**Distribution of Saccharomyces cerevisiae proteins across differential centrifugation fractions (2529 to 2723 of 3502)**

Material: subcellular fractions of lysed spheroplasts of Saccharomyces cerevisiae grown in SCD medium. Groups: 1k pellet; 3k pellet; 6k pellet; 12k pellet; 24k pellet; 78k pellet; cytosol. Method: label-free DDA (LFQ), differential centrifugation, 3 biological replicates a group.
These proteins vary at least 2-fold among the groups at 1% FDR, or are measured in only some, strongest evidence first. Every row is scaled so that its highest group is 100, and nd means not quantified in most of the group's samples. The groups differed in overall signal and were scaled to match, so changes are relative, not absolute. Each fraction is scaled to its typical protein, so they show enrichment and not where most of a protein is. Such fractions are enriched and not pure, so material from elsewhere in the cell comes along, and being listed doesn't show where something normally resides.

Symbol	Accession	Protein name	1k pellet	3k pellet	6k pellet	12k pellet	24k pellet	78k pellet	cytosol
JIP5	Q06214	WD repeat-containing protein JIP5	40	37	48	55	72	100	42
RAD9	P14737	DNA repair protein RAD9	12	52	85	95	100	21	nd
RSM19	P53733	Small ribosomal subunit protein uS19m	77	100	24	nd	nd	nd	nd
LAS21	P40367	GPI ethanolamine phosphate transferase 2	52	70	100	36	nd	nd	nd
TCP1	P12612	T-complex protein 1 subunit alpha	43	41	43	54	62	76	100
RCL1	Q08096	rRNA processing protein RCL1	56	38	35	47	70	100	51
SDH8	P38345	Succinate dehydrogenase assembly factor 4, mitochondrial	83	100	26	nd	nd	nd	nd
MRPS28	P21771	Small ribosomal subunit protein uS15m	76	100	24	nd	nd	nd	nd
NCA2	Q12374	Nuclear control of ATPase protein 2	68	100	28	nd	nd	nd	nd
PKC1	P24583	Protein kinase C-like 1	30	34	71	85	80	100	34
BET2	P20133	Geranylgeranyl transferase type-2 subunit beta	17	22	22	19	20	44	100
LEO1	P38439	RNA polymerase-associated protein LEO1	61	39	36	51	79	100	89
TIF4631	P39935	Eukaryotic initiation factor 4F subunit p150	68	84	100	86	77	83	34
MIC12	P38341	MICOS complex subunit MIC12	83	100	27	nd	nd	nd	nd
DED1	P06634	ATP-dependent RNA helicase DED1	70	64	68	67	68	100	34
MRPS35	P53292	Small ribosomal subunit protein mS45	83	100	27	nd	nd	nd	nd
MSW1	P04803	Tryptophan--tRNA ligase, mitochondrial	86	100	27	12	13	22	nd
PGM2	P37012	Phosphoglucomutase 2	nd	7	nd	6	nd	nd	100
AVT7	P40501	Vacuolar amino acid transporter 7	32	35	100	51	20	9	15
RAD51	P25454	DNA repair protein RAD51	23	23	52	72	85	46	100
MPC1	P53157	Mitochondrial pyruvate carrier 1	73	100	24	nd	nd	nd	nd
SNX4	P47057	Sorting nexin-4	37	39	62	70	88	100	32
MRX9	Q07349	MIOREX complex component 9	69	100	11	nd	nd	nd	nd
PAM17	P36147	Presequence translocated-associated motor subunit PAM17, mitochondrial	68	100	23	nd	nd	nd	nd
NOT5	Q12514	General negative regulator of transcription subunit 5	55	56	90	98	100	85	38
MRPL10	P36520	Large ribosomal subunit protein uL15m	81	100	24	nd	nd	nd	nd
REF2	P42073	RNA end formation protein 2	62	57	61	54	59	100	31
GPN3	Q06543	GPN-loop GTPase 3	44	40	31	42	34	25	100
TEF1	P02994	Elongation factor 1-alpha	42	40	42	45	54	100	54
PPN2	P40152	Zinc-dependent endopolyphosphatase	44	28	100	59	25	12	nd
YAP1802	P53309	Clathrin coat assembly protein AP180B	65	74	71	67	59	100	33
HTZ1	Q12692	Histone H2A.Z	94	100	94	78	98	92	32
OCT1	P35999	Mitochondrial intermediate peptidase	78	100	22	nd	nd	nd	nd
TAH18	Q12181	NADPH-dependent diflavin oxidoreductase 1	18	18	26	30	40	44	100
IMG1	P25626	Large ribosomal subunit protein bL19m	75	100	23	nd	16	8	nd
BOI2	P39969	BEM1-interacting protein 2	19	16	69	100	78	92	51
SCY1	P53009	Protein kinase-like protein SCY1	56	64	100	78	59	47	nd
PRE4	P30657	Proteasome subunit beta type-7	59	37	40	29	27	20	100
AAT1	Q01802	Aspartate aminotransferase, mitochondrial	78	100	26	nd	nd	nd	nd
FUN26	P31381	Nucleoside transporter FUN26	25	33	74	97	100	24	nd
BIO2	P32451	Biotin synthase, mitochondrial	83	100	23	nd	nd	nd	nd
PIR1	Q03178	Cell wall mannoprotein PIR1	49	36	41	94	100	28	34
MRX1	P40050	MIOREX complex component 1	86	100	28	14	nd	nd	nd
DPP1	Q05521	Diacylglycerol pyrophosphate phosphatase 1	34	37	97	100	95	30	nd
RSC30	P38781	Chromatin structure-remodeling complex protein RSC30	89	100	68	61	66	42	15
AKR2	Q12013	Probable palmitoyltransferase AKR2	22	45	100	97	68	nd	nd
MRX4	Q12467	MIOREX complex component 4	71	100	13	nd	nd	nd	nd
BER1	Q06688	SRR1-like protein BER1	nd	nd	nd	16	30	100	64
PUP1	P25043	Proteasome subunit beta type-2	52	43	34	27	25	25	100
HYM1	P32464	Protein HYM1	45	60	83	93	88	100	23
SHE3	P38272	SWI5-dependent HO expression protein 3	63	54	49	71	82	100	37
MSK1	P32048	Lysine--tRNA ligase, mitochondrial	88	100	22	nd	nd	nd	nd
FMP30	Q02883	N-acyl-phosphatidylethanolamine-hydrolyzing phospholipase D, mitochondrial	79	100	32	39	43	95	nd
NAB2	P32505	Nuclear polyadenylated RNA-binding protein NAB2	92	83	100	74	65	48	36
NAP1	P25293	Nucleosome assembly protein	51	41	46	46	42	39	100
MST28/MST27	P39552	Multicopy suppressor of SEC21 protein 28	70	95	100	55	24	nd	nd
PSP2	P50109	Protein PSP2	92	86	100	90	73	84	35
GEP5	Q12393	Genetic interactor of prohibitin 5, mitochondrial	92	100	21	nd	nd	nd	nd
ATG42	P38109	Vacuolar serine-type carboxypeptidase ATG42	68	69	100	59	56	45	32
DIC1	Q06143	Mitochondrial dicarboxylate transporter	77	100	25	nd	nd	nd	nd
OCA1	P50946	Putative tyrosine-protein phosphatase OCA1	22	17	14	17	13	nd	100
STF2	P16965	ATPase-stabilizing factor 15 kDa protein	nd	nd	nd	13	32	100	20
NKP1	Q12493	Inner kinetochore subunit NKP1	14	nd	25	18	40	100	30
PAN2	P53010	PAN2-PAN3 deadenylation complex catalytic subunit PAN2	24	25	29	41	38	100	37
AIM36	Q03798	Altered inheritance of mitochondria protein 36, mitochondrial	82	100	29	nd	nd	nd	nd
SLS1	P42900	Sigma-like sequence protein 1, mitochondrial	79	100	26	nd	nd	nd	nd
NPP1	P25353	Ectonucleotide pyrophosphatase/phosphodiesterase 1	27	26	41	88	100	33	nd
MNL2	Q12205	Putative endoplasmic reticulum mannosidase MNL2	38	32	47	94	100	39	nd
KTD1	P39548	Protein-toxin resistance protein KTD1	37	47	72	100	96	28	43
ECM1	P39715	Shuttling pre-60S factor ECM1	26	31	35	23	34	100	43
MGR3	Q04472	Mitochondrial inner membrane i-AAA protease supercomplex subunit MGR3	82	100	32	nd	nd	nd	nd
MRPL4	P36517	Large ribosomal subunit protein uL29m	75	100	27	nd	nd	nd	nd
RPB3	P16370	DNA-directed RNA polymerase II subunit RPB3	91	72	51	38	44	44	100
PBA1	Q05778	Proteasome chaperone 1	29	29	24	25	24	10	100
RIO1	Q12196	Serine/threonine-protein kinase RIO1	25	12	12	20	27	69	100
MDL1	P33310	ATP-dependent permease MDL1, mitochondrial	86	100	21	nd	nd	nd	nd
SFK1	P35735	Protein SFK1	89	92	100	77	23	nd	nd
GET4	Q12125	Golgi to ER traffic protein 4	51	43	37	45	61	100	47
FPR4	Q06205	FK506-binding protein 4	55	39	44	48	66	100	64
SPT5	P27692	Transcription elongation factor SPT5	68	54	40	40	58	100	61
ACC1	Q00955	Acetyl-CoA carboxylase	49	44	51	56	67	100	77
FAL1	Q12099	ATP-dependent RNA helicase FAL1	38	40	53	49	70	100	33
YDR115W	Q04598	Large ribosomal subunit protein bL34m	85	100	24	nd	nd	nd	nd
SOL2	P37262	6-phosphogluconolactonase-like protein 2	24	30	31	41	48	67	100
YRB2	P40517	Ran-specific GTPase-activating protein 2	37	40	37	43	55	100	75
RPO31	P04051	DNA-directed RNA polymerase III subunit RPC1	58	46	63	82	100	90	40
DUN1	P39009	DNA damage response protein kinase DUN1	37	21	35	37	43	100	51
OCH1	P31755	Initiation-specific alpha-1,6-mannosyltransferase	32	23	42	85	100	46	nd
PET54	P10834	Protein PET54	79	100	22	nd	nd	nd	nd
CLA4	P48562	Serine/threonine-protein kinase CLA4	73	71	77	87	88	100	20
BCS1	P32839	Mitochondrial chaperone BCS1	80	100	19	nd	nd	nd	nd
PRI1	P10363	DNA primase small subunit	50	51	91	87	100	91	38
RPC10	P40422	DNA-directed RNA polymerases I, II, and III subunit RPABC4	52	39	62	78	97	100	42
BUD14	P27637	Bud site selection protein 14	81	62	68	100	11	nd	88
ORT1	Q12375	Mitochondrial ornithine transporter 1	69	100	27	nd	nd	nd	nd
VTH2/VTH1	P40890	VPS10 homolog 2	41	43	62	100	99	23	nd
ENP1	P38333	Essential nuclear protein 1	47	38	35	43	62	100	89
RPL4B	P49626	Large ribosomal subunit protein uL4B	25	25	20	22	35	100	47
MCK1	P21965	Protein kinase MCK1	81	69	72	86	100	92	43
SUC2	P00724	Invertase 2	nd	19	20	21	nd	89	100
CDC16	P09798	Anaphase-promoting complex subunit CDC16	27	21	28	52	67	100	18
CWC15	Q03772	Pre-mRNA-splicing factor CWC15	35	32	29	22	38	100	42
PTA1	Q01329	Pre-tRNA-processing protein PTA1	56	50	53	52	69	100	35
COQ1	P18900	Hexaprenyl pyrophosphate synthase, mitochondrial	74	100	28	7	nd	nd	55
HSV2	P50079	SVP1-like protein 2	50	61	100	28	16	16	nd
PIN4	P34217	RNA-binding protein PIN4	18	20	21	23	16	nd	100
FPS1	P23900	Glycerol uptake/efflux facilitator protein	69	81	100	72	39	nd	nd
YML018C	Q03730	Uncharacterized vacuolar membrane protein YML018C	19	35	100	34	11	nd	nd
GCD2	P12754	Translation initiation factor eIF2B subunit delta	52	43	38	44	56	100	91
MRPL51	Q06090	Large ribosomal subunit protein mL43	80	100	27	nd	nd	nd	nd
HAT2	P39984	Histone acetyltransferase type B subunit 2	30	33	27	29	29	23	100
AKL1	P38080	Serine/threonine-protein kinase AKL1	43	22	54	66	60	100	71
COG2	P53271	Conserved oligomeric Golgi complex subunit 2	38	30	41	73	100	60	38
OMA1	P36163	Mitochondrial metalloendopeptidase OMA1	79	100	24	nd	nd	nd	nd
SEC72	P39742	Translocation protein SEC72	82	93	100	50	12	nd	nd
MRPL38	P35996	Large ribosomal subunit protein uL14m	79	100	26	nd	nd	nd	nd
SWI3	P32591	SWI/SNF complex subunit SWI3	80	64	61	72	100	90	32
STU2	P46675	Protein STU2	68	50	42	37	52	100	35
CPR7	P47103	Peptidyl-prolyl cis-trans isomerase CYP7	11	19	16	13	10	9	100
URE2	P23202	Transcriptional regulator URE2	40	39	42	42	40	31	100
VAN1	P23642	Mannan polymerase I complex VAN1 subunit	60	56	76	100	85	37	18
TPT1	Q12272	tRNA 2'-phosphotransferase	39	36	28	21	44	100	33
QCR9	P22289	Cytochrome b-c1 complex subunit 9, mitochondrial	98	100	27	nd	nd	nd	nd
YDR061W	Q12298	Uncharacterized ABC transporter ATP-binding protein YDR061W	76	100	24	nd	nd	nd	nd
FMP41	P53889	Oxaloacetate tautomerase FMP41, mitochondrial	82	100	25	nd	nd	nd	nd
DPH6	Q12429	Diphthine--ammonia ligase	16	15	13	15	15	22	100
MOG1	P47123	Nuclear import protein MOG1	15	24	nd	nd	23	nd	100
RRF1	P38771	Ribosome-recycling factor, mitochondrial	84	100	25	nd	nd	nd	nd
CIR2	Q08822	Probable electron transfer flavoprotein-ubiquinone oxidoreductase, mitochondrial	79	100	28	nd	nd	nd	nd
SAR1	P20606	Small COPII coat GTPase SAR1	50	59	75	86	100	49	41
FSH2	Q05015	Family of serine hydrolases 2	28	32	27	27	28	31	100
MRPL1	Q04599	Large ribosomal subunit protein uL1m	100	92	25	nd	nd	nd	nd
MMS21	P38632	E3 SUMO-protein ligase MMS21	nd	24	71	100	85	44	nd
CST26	P38226	2-acyl-1-lysophosphatidylinositol acyltransferase	76	96	100	47	16	nd	nd
SRP14	P38985	Signal recognition particle subunit SRP14	56	56	59	42	37	43	100
MRPS16	Q02608	Small ribosomal subunit protein bS16m	92	100	27	nd	nd	nd	nd
COQ3	P27680	Ubiquinone biosynthesis O-methyltransferase, mitochondrial	82	100	25	25	nd	nd	nd
CYC2	P38909	Cytochrome c mitochondrial import factor CYC2	76	100	24	nd	nd	nd	nd
IMO32	P53219	Probable alcohol acetyltransferase	81	100	27	nd	nd	nd	nd
NBA1	Q08229	Protein NBA1	100	83	60	59	39	33	54
BOI1	P38041	BEM1-interacting protein 1	37	42	71	100	78	92	18
AI1	P03875	Putative COX1/OXI3 intron 1 protein	67	100	16	nd	nd	nd	nd
POS5	Q06892	NADH kinase POS5, mitochondrial	78	100	27	nd	nd	nd	nd
YDR286C	Q05530	Glutaredoxin-like protein YDR286C	88	100	23	nd	nd	nd	nd
MHR1	Q06630	Large ribosomal subunit protein mL67	83	100	27	nd	nd	nd	nd
FMP46	P36141	Putative redox protein FMP46, mitochondrial	77	100	25	nd	nd	nd	nd
SLI1	P53304	N-acetyltransferase SLI1	23	29	23	33	33	100	34
PEA2	P40091	Protein PEA2	100	73	64	59	44	21	41
HIS2	P38635	Histidinol-phosphatase	24	21	20	20	nd	nd	100
SEC26	P41810	Coatomer subunit beta	60	49	45	56	77	67	100
AIM41	Q12032	Altered inheritance of mitochondria protein 41, mitochondrial	78	100	23	nd	nd	nd	nd
IKI3	Q06706	Elongator complex protein 1	49	46	42	49	61	96	100
BEM1	P29366	Bud emergence protein 1	57	53	81	100	74	87	28
AIM22	P47051	Putative lipoate-protein ligase A	67	100	21	nd	nd	nd	nd
ECM14	P38836	Inactive metallocarboxypeptidase ECM14	72	67	100	57	46	32	39
SUV3	P32580	ATP-dependent RNA helicase SUV3, mitochondrial	81	100	16	nd	nd	nd	nd
MRPL6	P32904	Large ribosomal subunit protein uL6m	75	100	25	nd	nd	nd	nd
MRPL36	P36531	Large ribosomal subunit protein bL31m	100	72	20	nd	nd	nd	nd
MTG1	Q03151	Mitochondrial GTPase 1	65	100	15	nd	nd	nd	nd
MRD1	Q06106	Multiple RNA-binding domain-containing protein 1	100	83	63	65	77	89	39
MAG2	Q06436	E3 ubiquitin-protein ligase MAG2	36	24	47	49	57	100	38
PHO3	P24031	Constitutive acid phosphatase	31	24	33	89	100	nd	nd
PIH1	P38768	Protein interacting with Hsp90 1	21	19	26	25	38	47	100
SPO14	P36126	Phospholipase D1	76	82	87	53	26	100	18
KTI12	P34253	Protein KTI12	47	46	34	37	41	74	100
NGR1	P32831	Negative growth regulatory protein NGR1	100	97	56	47	55	45	26
TSC3	Q3E790	Serine palmitoyltransferase-regulating protein TSC3	74	99	100	44	24	nd	nd
MST1	P07236	Threonine--tRNA ligase, mitochondrial	73	100	26	nd	nd	nd	nd
FKH2	P41813	Fork head protein homolog 2	93	53	92	100	69	32	24
SCD5	P34758	Protein SCD5	100	75	78	35	27	nd	20
BUD17	P53727	Putative pyridoxal kinase BUD17	nd	nd	13	8	nd	nd	100
EAF3	Q12432	Chromatin modification-related protein EAF3	67	55	54	61	80	100	34
SRB8	P25648	Mediator of RNA polymerase II transcription subunit 12	33	19	43	52	100	78	nd
PEX5	P35056	Peroxisomal targeting signal receptor	66	85	48	100	51	nd	18
RET1	P22276	DNA-directed RNA polymerase III subunit RPC2	61	53	65	87	100	97	43
BSD2	P38356	Metal homeostatis protein BSD2	nd	nd	32	75	100	29	nd
MZM1	Q03429	Mitochondrial zinc maintenance protein 1, mitochondrial	86	100	25	nd	nd	nd	nd
RPB2	P08518	DNA-directed RNA polymerase II subunit RPB2	94	77	51	43	51	63	100
COP1	P53622	Coatomer subunit alpha	58	48	44	54	77	66	100
PPZ1	P26570	Serine/threonine-protein phosphatase PP-Z1	100	85	72	57	40	42	46
GPN2	Q08726	GPN-loop GTPase 2	24	32	nd	17	nd	nd	100
DOT5	P40553	Peroxiredoxin DOT5	39	48	32	37	49	100	35
YAP1801	P38856	Clathrin coat assembly protein AP180A	21	35	62	71	58	100	23
MDM10	P18409	Mitochondrial distribution and morphology protein 10	71	100	28	nd	nd	nd	nd
CDC8	P00572	Thymidylate kinase	29	22	23	21	nd	nd	100
CWC2	Q12046	Pre-mRNA-splicing factor CWC2	40	31	33	50	81	100	27
MDM34	P53083	Mitochondrial distribution and morphology protein 34	84	100	20	nd	nd	nd	nd
ODC1	Q03028	Mitochondrial 2-oxodicarboxylate carrier 1	78	100	21	nd	nd	nd	nd
CHS7	P38843	Chitin synthase export chaperone	76	77	81	100	91	31	nd
FMT1	P32785	Methionyl-tRNA formyltransferase, mitochondrial	81	100	21	nd	nd	nd	nd
BDP1	P46678	Transcription factor TFIIIB component B''	77	100	54	41	38	58	17
GDH2	P33327	NAD-specific glutamate dehydrogenase	nd	23	nd	18	52	nd	100
YSC83	P32792	UPF0744 protein YSC83	75	100	34	nd	nd	nd	nd
MRPS18	P42847	Small ribosomal subunit protein uS11m	77	100	26	nd	nd	nd	nd
MRPL28	P36527	Large ribosomal subunit protein mL40	86	100	19	nd	nd	nd	nd